Proteome of Rhipicephalus microplus BME26 tick cells infected with Rickettsia rickettsii at 6 and 48 hours

BME26 is an embryonic cell line from the cattle tick Rhipicephalus microplus. Here the cells were infected with the highly virulent Taiaçu strain of Rickettsia rickettsii, the obligate intracellular bacterium that causes Rocky Mountain spotted fever, using bacteria grown in tick cells. Controls received a lysate of uninfected tick cells. Cells were sampled early in infection (6 h) and in the middle of the bacterium's exponential growth (48 h), and whole-cell proteins were measured by label-free LC-MS/MS.

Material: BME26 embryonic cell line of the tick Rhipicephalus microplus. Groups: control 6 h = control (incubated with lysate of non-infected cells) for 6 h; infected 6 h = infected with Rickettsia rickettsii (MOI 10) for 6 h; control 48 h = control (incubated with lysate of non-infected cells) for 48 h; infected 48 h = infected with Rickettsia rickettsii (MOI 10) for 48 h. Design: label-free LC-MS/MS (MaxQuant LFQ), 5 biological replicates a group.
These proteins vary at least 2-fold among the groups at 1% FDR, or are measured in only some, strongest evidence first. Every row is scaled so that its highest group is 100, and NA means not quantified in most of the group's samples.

- BmE26USP-SigP-3602SigPeptidesequence[Rhi (pancreatic lipase-like enzyme partial - signalP detected) [control 6 h = 100, infected 6 h = 50, control 48 h = 40, infected 48 h = 17]
- BmE26USP-71689ExtractedCDS[Rhipicephalus (Matricellular protein Osteonectin/SPARC/BM-40) [control 6 h = 67, infected 6 h = 100, control 48 h = 41, infected 48 h = 24]
- BmE26USP-5463ExtractedCDS[Rhipicephalusm (secreted protein) [control 6 h = 67, infected 6 h = 100, control 48 h = 52, infected 48 h = 19]
- BmE26USP-146ExtractedCDS[Rhipicephalusmi (low-density lipoprotein receptor-related protein 1b - probable fragment) [control 6 h = 46, infected 6 h = 100, control 48 h = 49, infected 48 h = 16]
- BmE26USP-73657ExtractedCDS[Rhipicephalus (Non voltage-gated ion channels (DEG/ENaC family)) [control 6 h = 100, infected 6 h = 84, control 48 h = 66, infected 48 h = 22]
- BmE26USP-4445ExtractedCDS[Rhipicephalusm (Nidogen - probable fragment - signalP detected) [control 6 h = 76, infected 6 h = 100, control 48 h = 55, infected 48 h = 23]
- BmE26USP-58773ExtractedCDS[Rhipicephalus (Serpin - signalP detected) [control 6 h = 100, infected 6 h = 53, control 48 h = 44, infected 48 h = 20]
- BmE26USP-76269ExtractedCDS[Rhipicephalus (glutamate receptor ionotropic n-methyl d-aspartate-associated protein partial - probable fragment) [control 6 h = 79, infected 6 h = 100, control 48 h = 46, infected 48 h = 30]
- BmE26USP-76952ExtractedCDS[Rhipicephalus (Hemolectin - hemolymph coagulation - chitin binding - cell adhesion - chitin metabolic process - wound healing - melanization defense response) [control 6 h = 100, infected 6 h = 79, control 48 h = 60, infected 48 h = 26]
- BmE26USP-SigP-78526SigPeptidesequence[Rh (hypothetical secreted protein 790 - signalP detected) [control 6 h = 99, infected 6 h = 100, control 48 h = 53, infected 48 h = 22]
- BmE26USP-67177ExtractedCDS[Rhipicephalus (transforming growth factor-beta-induced protein ig-h3 - signalP detected) [control 6 h = 95, infected 6 h = 100, control 48 h = 56, infected 48 h = 34]
- BmE26USP-SigP-72186SigPeptidesequence[Rh (secreted peptide precursor partial - signalP detected) [control 6 h = 100, infected 6 h = 63, control 48 h = 47, infected 48 h = 18]
- BmE26USP-67745ExtractedCDS[Rhipicephalus (hypothetical secreted protein 790 - signalP detected) [control 6 h = 88, infected 6 h = 100, control 48 h = 58, infected 48 h = 28]
- BmE26USP-65892ExtractedCDS[Rhipicephalus (Serpin - signalP detected) [control 6 h = 76, infected 6 h = 100, control 48 h = 52, infected 48 h = 28]
- BmE26USP-65666ExtractedCDS[Rhipicephalus (TPA_exp: hypothetical secreted protein 1652 - probable fragment) [control 6 h = 73, infected 6 h = 100, control 48 h = 17, infected 48 h = 35]
- BmE26USP-71474ExtractedCDS[Rhipicephalus (Inducible metalloproteinase Ixodes scapularis - signalP detected) [control 6 h = 59, infected 6 h = 100, control 48 h = 60, infected 48 h = 25]
- BmE26USP-69751ExtractedCDS[Rhipicephalus (TPA_exp: hypothetical secreted protein 1652 - signalP detected) [control 6 h = 72, infected 6 h = 100, control 48 h = 37, infected 48 h = 23]
- BmE26USP-SigP-4632SigPeptidesequence[Rhi (hypothetical secreted protein precursor) [control 6 h = 68, infected 6 h = 100, control 48 h = 49, infected 48 h = 28]
- BmE26USP-SigP-63089SigPeptidesequence[Rh (Conserved secreted protein precursor - signalP detected) [control 6 h = 65, infected 6 h = 100, control 48 h = 57, infected 48 h = 29]
- BmE26USP-62027ExtractedCDS[Rhipicephalus (secreted glycine-rich protein - signalP detected) [control 6 h = 94, infected 6 h = 100, control 48 h = 60, infected 48 h = 35]
- BmE26USP-70602ExtractedCDS[Rhipicephalus (Trypsin - probable fragment - signalP detected) [control 6 h = 86, infected 6 h = 100, control 48 h = 64, infected 48 h = 39]
- BmE26USP-68303ExtractedCDS[Rhipicephalus (Conserved secreted protein precursor - signalP detected) [control 6 h = 69, infected 6 h = 100, control 48 h = 45, infected 48 h = 33]
- BmE26USP-66263ExtractedCDS[Rhipicephalus (TPA_exp: hypothetical secreted protein 1652 - signalP detected) [control 6 h = 100, infected 6 h = 81, control 48 h = 46, infected 48 h = 23]
- BmE26USP-64873ExtractedCDS[Rhipicephalus (urease accessory protein uref posttranslational modification) [control 6 h = 36, infected 6 h = 57, control 48 h = 100, infected 48 h = 97]
- BmE26USP-69483ExtractedCDS[Rhipicephalus (glutathione S-transferase) [control 6 h = 39, infected 6 h = 57, control 48 h = 79, infected 48 h = 100]
- BmE26USP-65952ExtractedCDS[Rhipicephalus [control 6 h = 89, infected 6 h = 100, control 48 h = 64, infected 48 h = 41]
- BmE26USP-68093ExtractedCDS[Rhipicephalus (Trypsin - probable fragment - signalP detected) [control 6 h = 100, infected 6 h = 94, control 48 h = 68, infected 48 h = 25]
- BmE26USP-72524ExtractedCDS[Rhipicephalus (ubiquinone oxidoreductase NDUFV1/51kDa subunit) [control 6 h = 100, infected 6 h = 40, control 48 h = 47, infected 48 h = 29]
- BmE26USP-78478ExtractedCDS[Rhipicephalus (heat shock-related protein) [control 6 h = 32, infected 6 h = 75, control 48 h = 89, infected 48 h = 100]
- BmE26USP-SigP-2770SigPeptidesequence[Rhi (secreted salivary gland peptide - signalP detected) [control 6 h = 100, infected 6 h = 58, control 48 h = 51, infected 48 h = 28]
- BmE26USP-68614ExtractedCDS[Rhipicephalus (Alternative splicing factor ASF/SF2 (RRM superfamily) - 13 NetOglyc sites) [control 6 h = 39, infected 6 h = 71, control 48 h = 81, infected 48 h = 100]
- BmE26USP-62746ExtractedCDS[Rhipicephalus (DNA polymerase delta processivity factor (proliferating cell nuclear antigen)) [control 6 h = 35, infected 6 h = 64, control 48 h = 69, infected 48 h = 100]
- BmE26USP-76927ExtractedCDS[Rhipicephalus (zinc finger ccch domain-containing protein 11a partial) [control 6 h = 41, infected 6 h = 68, control 48 h = 84, infected 48 h = 100]
- BmE26USP-SigP-70230SigPeptidesequence[Rh (cell adhesion molecule - probable fragment - signalP detected) [control 6 h = 78, infected 6 h = 100, control 48 h = 50, infected 48 h = 42]
- BmE26USP-77942ExtractedCDS[Rhipicephalus (alpha-macroglobulin Ixodes scapularis - probable fragment - signalP detected) [control 6 h = 100, infected 6 h = 92, control 48 h = 80, infected 48 h = 46]
- BmE26USP-65079ExtractedCDS[Rhipicephalus (Deoxyribonuclease II - signalP detected) [control 6 h = 100, infected 6 h = 43, control 48 h = NA, infected 48 h = 28]
- BmE26USP-60901ExtractedCDS[Rhipicephalus (carboxypeptidase inhibitor precursor - signalP detected) [control 6 h = 49, infected 6 h = 100, control 48 h = 60, infected 48 h = 35]
- BmE26USP-245ExtractedCDS[Rhipicephalusmi (secreted peptide precursor - signalP detected) [control 6 h = 60, infected 6 h = 100, control 48 h = 55, infected 48 h = 38]
- BmE26USP-62557ExtractedCDS[Rhipicephalus (transformer 2 alpha homolog (Drosophila) - identical protein binding - RNA splicing - mRNA processing - nucleus - protein binding - RNA binding) [control 6 h = 38, infected 6 h = 51, control 48 h = 81, infected 48 h = 100]
- BmE26USP-5023ExtractedCDS[Rhipicephalusm (Serpin - signalP detected) [control 6 h = 100, infected 6 h = 92, control 48 h = 63, infected 48 h = 35]
- BmE26USP-SigP-76950SigPeptidesequence[Rh (hypothetical secreted protein precursor) [control 6 h = 99, infected 6 h = 100, control 48 h = 60, infected 48 h = 36]
- BmE26USP-2410ExtractedCDS[Rhipicephalusm (leucine-rich acidic nuclear protein) [control 6 h = 47, infected 6 h = 59, control 48 h = 83, infected 48 h = 100]
- BmE26USP-75020ExtractedCDS[Rhipicephalus (Ribosomal protein S7) [control 6 h = 100, infected 6 h = 40, control 48 h = 65, infected 48 h = 60]
- BmE26USP-66350ExtractedCDS[Rhipicephalus (regulatory subunit of protein phosphatase 1 ppz1p and subunit of ppcdc) [control 6 h = 42, infected 6 h = 72, control 48 h = 91, infected 48 h = 100]
- BmE26USP-1465ExtractedCDS[Rhipicephalusm (Unknown product) [control 6 h = 100, infected 6 h = 59, control 48 h = 51, infected 48 h = 44]
- BmE26USP-75669ExtractedCDS[Rhipicephalus (ubiquitin activating enzyme uba1) [control 6 h = 50, infected 6 h = 67, control 48 h = 91, infected 48 h = 100]
- BmE26USP-71576ExtractedCDS[Rhipicephalus (glutathione S-transferase) [control 6 h = 47, infected 6 h = 62, control 48 h = 87, infected 48 h = 100]
- BmE26USP-74024ExtractedCDS[Rhipicephalus (phospholipase a2 precursor - probable fragment) [control 6 h = 100, infected 6 h = 91, control 48 h = 40, infected 48 h = 55]
- BmE26USP-76272ExtractedCDS[Rhipicephalus (heat shock protein partial - probable fragment) [control 6 h = 46, infected 6 h = 62, control 48 h = 74, infected 48 h = 100]
- BmE26USP-2770ExtractedCDS[Rhipicephalusm (Trypsin) [control 6 h = 100, infected 6 h = 56, control 48 h = 35, infected 48 h = NA]
- BmE26USP-66219ExtractedCDS[Rhipicephalus (alkaline phosphatase protein partial - signalP detected) [control 6 h = 100, infected 6 h = 50, control 48 h = 69, infected 48 h = 39]
- BmE26USP-76980ExtractedCDS[Rhipicephalus (ciboulot - cytoskeleton organization - cytosol - actin binding - larval central nervous system remodeling - actin monomer binding - brain development) [control 6 h = 41, infected 6 h = 55, control 48 h = 81, infected 48 h = 100]
- BmE26USP-63472ExtractedCDS[Rhipicephalus (Beta-N-acetylhexosaminidase - signalP detected) [control 6 h = 100, infected 6 h = 69, control 48 h = 63, infected 48 h = 47]
- BmE26USP-51823ExtractedCDS[Rhipicephalus (abc transporter c family member - probable fragment) [control 6 h = 100, infected 6 h = 41, control 48 h = 45, infected 48 h = 33]
- BmE26USP-487ExtractedCDS[Rhipicephalusmi (Uridine phosphorylase) [control 6 h = 45, infected 6 h = 75, control 48 h = 75, infected 48 h = 100]
- BmE26USP-74347ExtractedCDS[Rhipicephalus (Apoptosis-promoting RNA-binding protein TIA-1/TIAR (RRM superfamily)) [control 6 h = 44, infected 6 h = 59, control 48 h = 70, infected 48 h = 100]
- BmE26USP-2145ExtractedCDS[Rhipicephalusm (brain-enriched guanylate kinase-associated protein) [control 6 h = 100, infected 6 h = 43, control 48 h = 58, infected 48 h = 48]
- BmE26USP-68066ExtractedCDS[Rhipicephalus (thioredoxin peroxidase - probable fragment) [control 6 h = 49, infected 6 h = 68, control 48 h = 72, infected 48 h = 100]
- BmE26USP-4452ExtractedCDS[Rhipicephalusm (Syntenin-1 - extracellular vesicular exosome - cell adhesion molecule binding - protein N-terminus binding - protein heterodimerization - ephrin) [control 6 h = 100, infected 6 h = 28, control 48 h = 31, infected 48 h = 32]
- BmE26USP-5235ExtractedCDS[Rhipicephalusm (Nucleoside diphosphate kinase) [control 6 h = 49, infected 6 h = 56, control 48 h = 61, infected 48 h = 100]
- BmE26USP-67995ExtractedCDS[Rhipicephalus (DnaJ homolog subfamily C member 5 - clathrin-sculpted gamma-aminobutyric acid transport vesicle membrane - negative regulation of neuron apoptotic) [control 6 h = 100, infected 6 h = 59, control 48 h = 54, infected 48 h = 38]
- BmE26USP-75557ExtractedCDS[Rhipicephalus (20S proteasome regulatory subunit alpha type PSMA2/PRE8) [control 6 h = 100, infected 6 h = 36, control 48 h = 64, infected 48 h = 65]
- BmE26USP-63954ExtractedCDS[Rhipicephalus (Aldo/keto reductase family) [control 6 h = 49, infected 6 h = 58, control 48 h = 69, infected 48 h = 100]
- BmE26USP-73785ExtractedCDS[Rhipicephalus (Transcription factor containing NAC and TS-N) [control 6 h = 47, infected 6 h = 58, control 48 h = 61, infected 48 h = 100]
- BmE26USP-76537ExtractedCDS[Rhipicephalus (Asparaginase) [control 6 h = 49, infected 6 h = 64, control 48 h = 66, infected 48 h = 100]
- BmE26USP-75842ExtractedCDS[Rhipicephalus (ribosomal protein S21) [control 6 h = 47, infected 6 h = 92, control 48 h = 82, infected 48 h = 100]
- BmE26USP-22908ExtractedCDS[Rhipicephalus (glutathione S-transferase) [control 6 h = 75, infected 6 h = 47, control 48 h = 76, infected 48 h = 100]
- BmE26USP-SigP-74876SigPeptidesequence[Rh (structural constituent of cuticle - signalP detected) [control 6 h = 69, infected 6 h = 100, control 48 h = 40, infected 48 h = 62]
- BmE26USP-3905ExtractedCDS[Rhipicephalusm (Fascin - invadopodium - actin filament bundle assembly - actin filament binding - cell motility - protein binding) [control 6 h = 50, infected 6 h = 69, control 48 h = 78, infected 48 h = 100]
- BmE26USP-64749ExtractedCDS[Rhipicephalus (late endosomal/lysosomal adaptor) [control 6 h = 100, infected 6 h = 56, control 48 h = 60, infected 48 h = 40]
- BmE26USP-48763ExtractedCDS[Rhipicephalus (Unknown product) [control 6 h = 69, infected 6 h = 100, control 48 h = 63, infected 48 h = 41]
- BmE26USP-74994ExtractedCDS[Rhipicephalus (ribosomal protein) [control 6 h = 48, infected 6 h = 75, control 48 h = 78, infected 48 h = 100]
- BmE26USP-64388ExtractedCDS[Rhipicephalus (Dosage compensation complex subunit MLE) [control 6 h = 47, infected 6 h = 57, control 48 h = 66, infected 48 h = 100]
- BmE26USP-62876ExtractedCDS[Rhipicephalus (Unknown product) [control 6 h = 100, infected 6 h = 71, control 48 h = 71, infected 48 h = 49]
- BmE26USP-68805ExtractedCDS[Rhipicephalus (lark - precatalytic spliceosome - mRNA splicing) [control 6 h = 35, infected 6 h = 67, control 48 h = 100, infected 48 h = 73]
- BmE26USP-61485ExtractedCDS[Rhipicephalus (protein phosphatase 1 catalytic subunit beta isoform 1) [control 6 h = 49, infected 6 h = 66, control 48 h = 81, infected 48 h = 100]
- BmE26USP-68276ExtractedCDS[Rhipicephalus (innexin inx2-like protein) [control 6 h = 100, infected 6 h = 35, control 48 h = 66, infected 48 h = 34]
- BmE26USP-60347ExtractedCDS[Rhipicephalus (Unknown product) [control 6 h = NA, infected 6 h = NA, control 48 h = 53, infected 48 h = 100]
- BmE26USP-2040ExtractedCDS[Rhipicephalusm (alternative splicing factor srp20/9g8 rrm superfamily) [control 6 h = 49, infected 6 h = 75, control 48 h = 88, infected 48 h = 100]
- BmE26USP-SigP-4310SigPeptidesequence[Rhi (70 kda heat shock protein partial - signalP detected) [control 6 h = 75, infected 6 h = 100, control 48 h = 67, infected 48 h = 46]
- BmE26USP-SigP-3855SigPeptidesequence[Rhi (Mitochondrial phosphate carrier protein) [control 6 h = 100, infected 6 h = 46, control 48 h = 61, infected 48 h = 40]
- BmE26USP-58511ExtractedCDS[Rhipicephalus (Unknown product) [control 6 h = 62, infected 6 h = 100, control 48 h = 56, infected 48 h = 41]
- BmE26USP-2866ExtractedCDS[Rhipicephalusm (tick transposon partial - probable fragment) [control 6 h = 54, infected 6 h = 47, control 48 h = 81, infected 48 h = 100]
- BmE26USP-850ExtractedCDS[Rhipicephalusmi (40S ribosomal protein S12 - probable fragment) [control 6 h = 49, infected 6 h = 68, control 48 h = 74, infected 48 h = 100]
- BmE26USP-70203ExtractedCDS[Rhipicephalus (Unknown product) [control 6 h = 49, infected 6 h = 61, control 48 h = 71, infected 48 h = 100]
- BmE26USP-23319ExtractedCDS[Rhipicephalus (atp-dependent lon protease atp-dependent lon protease) [control 6 h = 100, infected 6 h = 61, control 48 h = 63, infected 48 h = 47]
- BmE26USP-3631ExtractedCDS[Rhipicephalusm (dolichyl-diphosphooligosaccharide--protein glycosyltransferase subunit 2 partial - signalP detected) [control 6 h = 100, infected 6 h = 80, control 48 h = 48, infected 48 h = 71]
- BmE26USP-439ExtractedCDS[Rhipicephalusmi (coiled-coil-helix-coiled-coil-helix domain-containing protein 2) [control 6 h = 48, infected 6 h = 100, control 48 h = 51, infected 48 h = 35]
- BmE26USP-64301ExtractedCDS[Rhipicephalus (26S proteasome regulatory complex ATPase RPT6) [control 6 h = 100, infected 6 h = 43, control 48 h = 77, infected 48 h = 77]
- BmE26USP-4897ExtractedCDS[Rhipicephalusm (tick transposon partial) [control 6 h = 100, infected 6 h = 49, control 48 h = 62, infected 48 h = 49]
- BmE26USP-67850ExtractedCDS[Rhipicephalus (Y-box-binding protein 2-A - positive regulation of transcription - 15 NetOglyc sites) [control 6 h = 48, infected 6 h = 96, control 48 h = 77, infected 48 h = 100]
- BmE26USP-70123ExtractedCDS[Rhipicephalus (regulation of transcription DNA-templated - nucleolus) [control 6 h = 100, infected 6 h = 61, control 48 h = 57, infected 48 h = 49]
- BmE26USP-1181ExtractedCDS[Rhipicephalusm (Adenylosuccinate lyase) [control 6 h = 100, infected 6 h = NA, control 48 h = NA, infected 48 h = 39]
- BmE26USP-73770ExtractedCDS[Rhipicephalus (Ribonucleotide reductase beta subunit - probable fragment) [control 6 h = NA, infected 6 h = 46, control 48 h = 91, infected 48 h = 100]
- BmE26USP-26691ExtractedCDS[Rhipicephalus (Apurinic/apyrimidinic endonuclease) [control 6 h = 100, infected 6 h = 39, control 48 h = 69, infected 48 h = 49]
- BmE26USP-66155ExtractedCDS[Rhipicephalus (amby-am-2533 superoxide dismutase cu-zn) [control 6 h = 46, infected 6 h = 85, control 48 h = 79, infected 48 h = 100]
- BmE26USP-76444ExtractedCDS[Rhipicephalus (Acetyl-CoA carboxylase - probable fragment) [control 6 h = 100, infected 6 h = 51, control 48 h = 54, infected 48 h = 42]
- BmE26USP-48595ExtractedCDS[Rhipicephalus (Macrophage migration inhibitory factor) [control 6 h = 58, infected 6 h = 84, control 48 h = 49, infected 48 h = 100]
- BmE26USP-SigP-69018SigPeptidesequence[Rh [control 6 h = 59, infected 6 h = 100, control 48 h = 62, infected 48 h = 44]
- BmE26USP-SigP-1862SigPeptidesequence[Rhi (hypothetical secreted protein precursor) [control 6 h = 100, infected 6 h = 53, control 48 h = 67, infected 48 h = 40]
- BmE26USP-2915ExtractedCDS[Rhipicephalusm (conserved secreted protein precursor - signalP detected) [control 6 h = 100, infected 6 h = 68, control 48 h = 41, infected 48 h = 45]
- BmE26USP-64008ExtractedCDS[Rhipicephalus (apoptotic chromatin condensation inducer in the nucleus - signalP detected) [control 6 h = 43, infected 6 h = 100, control 48 h = 51, infected 48 h = NA]
- BmE26USP-4447ExtractedCDS[Rhipicephalusm (Reticulocalbin calumenin DNA supercoiling factor - signalP detected) [control 6 h = 49, infected 6 h = 100, control 48 h = 75, infected 48 h = 79]
- BmE26USP-73147ExtractedCDS[Rhipicephalus (Dihydrolipoamide dehydrogenase) [control 6 h = 100, infected 6 h = 66, control 48 h = 44, infected 48 h = 41]
- BmE26USP-65733ExtractedCDS[Rhipicephalus (Tetraspanin-33 - probable fragment) [control 6 h = 100, infected 6 h = 42, control 48 h = 69, infected 48 h = 57]
- BmE26USP-62582ExtractedCDS[Rhipicephalus (mitochondrial import inner membrane translocase subunit tim8) [control 6 h = 47, infected 6 h = 100, control 48 h = 58, infected 48 h = 53]
- BmE26USP-26177ExtractedCDS[Rhipicephalus (Ca2+-binding actin-bundling protein (spectrin) alpha chain (EF-Hand protein superfamily)) [control 6 h = 40, infected 6 h = 100, control 48 h = 63, infected 48 h = 44]
- BmE26USP-65807ExtractedCDS[Rhipicephalus (ribosomal protein S29) [control 6 h = 36, infected 6 h = 100, control 48 h = NA, infected 48 h = NA]
- BmE26USP-68491ExtractedCDS[Rhipicephalus (Misexpression suppressor of KSR 2 - molecular_function - cellular_component - positive regulation of Ras protein signal transduction) [control 6 h = 100, infected 6 h = 73, control 48 h = 69, infected 48 h = 41]
- BmE26USP-5096ExtractedCDS[Rhipicephalusm (Vesicle coat complex COPI gamma subunit) [control 6 h = 100, infected 6 h = 44, control 48 h = 82, infected 48 h = 80]
- BmE26USP-69934ExtractedCDS[Rhipicephalus (eukaryotic translation initiation factor 4h) [control 6 h = 47, infected 6 h = 70, control 48 h = 100, infected 48 h = 99]
- BmE26USP-70700ExtractedCDS[Rhipicephalus (dUTPase - probable fragment) [control 6 h = 55, infected 6 h = 39, control 48 h = 100, infected 48 h = 96]
- BmE26USP-SigP-61894SigPeptidesequence[Rh (thimet oligopeptidase) [control 6 h = 99, infected 6 h = 48, control 48 h = 100, infected 48 h = 84]
- BmE26USP-1236ExtractedCDS[Rhipicephalusm (Unknown product) [control 6 h = 100, infected 6 h = 49, control 48 h = 69, infected 48 h = 57]
- BmE26USP-78600ExtractedCDS[Rhipicephalus (40S ribosomal protein S7) [control 6 h = 100, infected 6 h = 48, control 48 h = 52, infected 48 h = 56]
- BmE26USP-78158ExtractedCDS[Rhipicephalus (squid - negative regulation of RNA splicing - catalytic step 2 spliceosome - mRNA splicing) [control 6 h = 49, infected 6 h = 75, control 48 h = 79, infected 48 h = 100]
- BmE26USP-5003ExtractedCDS[Rhipicephalusm (Mitochondrial import inner membrane translocase subunit TIM44) [control 6 h = 46, infected 6 h = 100, control 48 h = 50, infected 48 h = 54]
- BmE26USP-68301ExtractedCDS[Rhipicephalus (20S proteasome regulatory subunit alpha type PSMA1/PRE5) [control 6 h = 46, infected 6 h = 44, control 48 h = 57, infected 48 h = 100]
- BmE26USP-78162ExtractedCDS[Rhipicephalus (chaperonin chaperonin) [control 6 h = 100, infected 6 h = 45, control 48 h = 73, infected 48 h = 77]
- BmE26USP-66783ExtractedCDS[Rhipicephalus (40S ribosomal protein S8) [control 6 h = 48, infected 6 h = 73, control 48 h = 61, infected 48 h = 100]
- BmE26USP-70999ExtractedCDS[Rhipicephalus (Glutaredoxin-related protein - probable fragment) [control 6 h = 88, infected 6 h = 49, control 48 h = 100, infected 48 h = 73]
- BmE26USP-64181ExtractedCDS[Rhipicephalus (secreted peptide precursor - signalP detected) [control 6 h = 100, infected 6 h = 54, control 48 h = NA, infected 48 h = 44]
- BmE26USP-78480ExtractedCDS[Rhipicephalus (heat shock-related protein) [control 6 h = 67, infected 6 h = 46, control 48 h = 80, infected 48 h = 100]
- BmE26USP-65964ExtractedCDS[Rhipicephalus (histone 1) [control 6 h = 81, infected 6 h = 100, control 48 h = 47, infected 48 h = 80]
- BmE26USP-76251ExtractedCDS[Rhipicephalus (Sorting nexin SNX6/TFAF2 contains PX domain) [control 6 h = 100, infected 6 h = 47, control 48 h = 78, infected 48 h = 45]
- BmE26USP-48760ExtractedCDS[Rhipicephalus (Metalloexopeptidases) [control 6 h = 100, infected 6 h = 44, control 48 h = 85, infected 48 h = 76]
- BmE26USP-17911ExtractedCDS[Rhipicephalus (Unknown product) [control 6 h = NA, infected 6 h = NA, control 48 h = 56, infected 48 h = 100]
- BmE26USP-75804ExtractedCDS[Rhipicephalus (K-homology type RNA binding - probable fragment) [control 6 h = 48, infected 6 h = 70, control 48 h = 82, infected 48 h = 100]
- BmE26USP-4793ExtractedCDS[Rhipicephalusm (40S ribosomal protein S15) [control 6 h = 100, infected 6 h = 46, control 48 h = NA, infected 48 h = 71]
- BmE26USP-34884ExtractedCDS[Rhipicephalus (tick transposon partial) [control 6 h = NA, infected 6 h = NA, control 48 h = 51, infected 48 h = 100]
- BmE26USP-2935ExtractedCDS[Rhipicephalusm (salivary secreted peptide) [control 6 h = 100, infected 6 h = NA, control 48 h = NA, infected 48 h = NA]

Many proteins carrying predicted signal peptides, including serpins, SPARC/osteonectin, nidogen, hemolectin and several hypothetical secreted proteins, are highest at 6 h and lowest in infected cells at 48 h. Part of this drop over time is also seen in the controls. Glutathione S-transferase and a heat shock-related protein rise to their highest levels in infected cells at 48 h, and proteins of the bacterium itself were barely detected.